**Metabolite levels in cultured mouse podocytes with Tug1 knockdown and Pgc1-alpha re-expression**

Conditionally immortalized mouse podocytes were differentiated at 37 °C without interferon-gamma. Three lines were compared: a control line carrying an empty pLKO vector, a stable clone with knockdown of Tug1 (a long noncoding RNA reported to sustain expression of the mitochondrial biogenesis regulator PGC-1α), and the same knockdown clone re-expressing mouse Pgc1a (Ppargc1a) from a CMV promoter on a PiggyBac transposon. Small polar metabolites were extracted from whole cells with cold methanol, measured in negative ion mode and normalized to DNA content.

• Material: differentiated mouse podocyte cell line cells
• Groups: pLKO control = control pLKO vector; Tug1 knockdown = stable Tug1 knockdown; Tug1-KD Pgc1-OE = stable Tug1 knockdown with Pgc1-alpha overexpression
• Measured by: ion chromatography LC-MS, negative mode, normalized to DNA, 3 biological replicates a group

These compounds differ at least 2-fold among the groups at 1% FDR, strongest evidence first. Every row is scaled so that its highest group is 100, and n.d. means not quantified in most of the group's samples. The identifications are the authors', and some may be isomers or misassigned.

• Sedoheptulose 1,7-bisphosphate	pLKO control = 59, Tug1 knockdown = 2, Tug1-KD Pgc1-OE = 100
• Thiamine pyrophosphate	pLKO control = 43, Tug1 knockdown = 7, Tug1-KD Pgc1-OE = 100
• Xanthylic acid	pLKO control = 100, Tug1 knockdown = 10, Tug1-KD Pgc1-OE = 50
• 6-Phosphogluconic acid	pLKO control = 16, Tug1 knockdown = 11, Tug1-KD Pgc1-OE = 100
• N-Acetylneuraminic acid	pLKO control = 19, Tug1 knockdown = 56, Tug1-KD Pgc1-OE = 100
• Phosphoethanolamine	pLKO control = 44, Tug1 knockdown = 20, Tug1-KD Pgc1-OE = 100
• dUMP	pLKO control = 13, Tug1 knockdown = 100, Tug1-KD Pgc1-OE = 19
• dADP	pLKO control = 45, Tug1 knockdown = 21, Tug1-KD Pgc1-OE = 100
• CMP-N-acetylneuraminic acid	pLKO control = 21, Tug1 knockdown = 52, Tug1-KD Pgc1-OE = 100
• Uric acid	pLKO control = 34, Tug1 knockdown = 28, Tug1-KD Pgc1-OE = 100
• Phosphoserine	pLKO control = 99, Tug1 knockdown = 29, Tug1-KD Pgc1-OE = 100
• Ribose 5-phosphate	pLKO control = 39, Tug1 knockdown = 33, Tug1-KD Pgc1-OE = 100
• 2-Hydroxyadipic acid	pLKO control = 30, Tug1 knockdown = 47, Tug1-KD Pgc1-OE = 100
• 3-Hydroxy-3-methylglutaric acid	pLKO control = 30, Tug1 knockdown = 46, Tug1-KD Pgc1-OE = 100
• Sedoheptulose 7-phosphate	pLKO control = 53, Tug1 knockdown = 29, Tug1-KD Pgc1-OE = 100
• IMP	pLKO control = 91, Tug1 knockdown = 26, Tug1-KD Pgc1-OE = 100
• Homocysteinesulfinic acid	pLKO control = 35, Tug1 knockdown = 30, Tug1-KD Pgc1-OE = 100
• N-Acetylglutamic acid	pLKO control = 38, Tug1 knockdown = 33, Tug1-KD Pgc1-OE = 100
• Inosine	pLKO control = 23, Tug1 knockdown = 100, Tug1-KD Pgc1-OE = 63
• N-Acetylglucosamine 1-phosphate	pLKO control = 33, Tug1 knockdown = 48, Tug1-KD Pgc1-OE = 100
• N-Acetylleucine	pLKO control = 39, Tug1 knockdown = 32, Tug1-KD Pgc1-OE = 100
• TMP	pLKO control = 33, Tug1 knockdown = 75, Tug1-KD Pgc1-OE = 100
• gamma-Glutamylglutamic acid	pLKO control = 39, Tug1 knockdown = 100, Tug1-KD Pgc1-OE = 89
• Glutathione	pLKO control = 100, Tug1 knockdown = 49, Tug1-KD Pgc1-OE = 57
• N-Formylmethionine	pLKO control = 40, Tug1 knockdown = 44, Tug1-KD Pgc1-OE = 100
• N-Acetylglucosamine 6-phosphate	pLKO control = 76, Tug1 knockdown = 38, Tug1-KD Pgc1-OE = 100
• Pyridoxal 5'-phosphate	pLKO control = 62, Tug1 knockdown = 39, Tug1-KD Pgc1-OE = 100
• Carbamoylaspartic acid	pLKO control = 43, Tug1 knockdown = 40, Tug1-KD Pgc1-OE = 100
• Phosphoric acid	pLKO control = 48, Tug1 knockdown = 100, Tug1-KD Pgc1-OE = 50

Several pentose phosphate pathway intermediates peak in the Pgc1a-expressing line, including 6-phosphogluconate, ribose 5-phosphate, sedoheptulose 7-phosphate and sedoheptulose 1,7-bisphosphate. The sialic acid N-acetylneuraminic acid and its activated form CMP-N-acetylneuraminic acid are also highest there. Both modified lines derive from one stable knockdown clone, so some differences may reflect clonal variation rather than Tug1 or PGC-1α alone.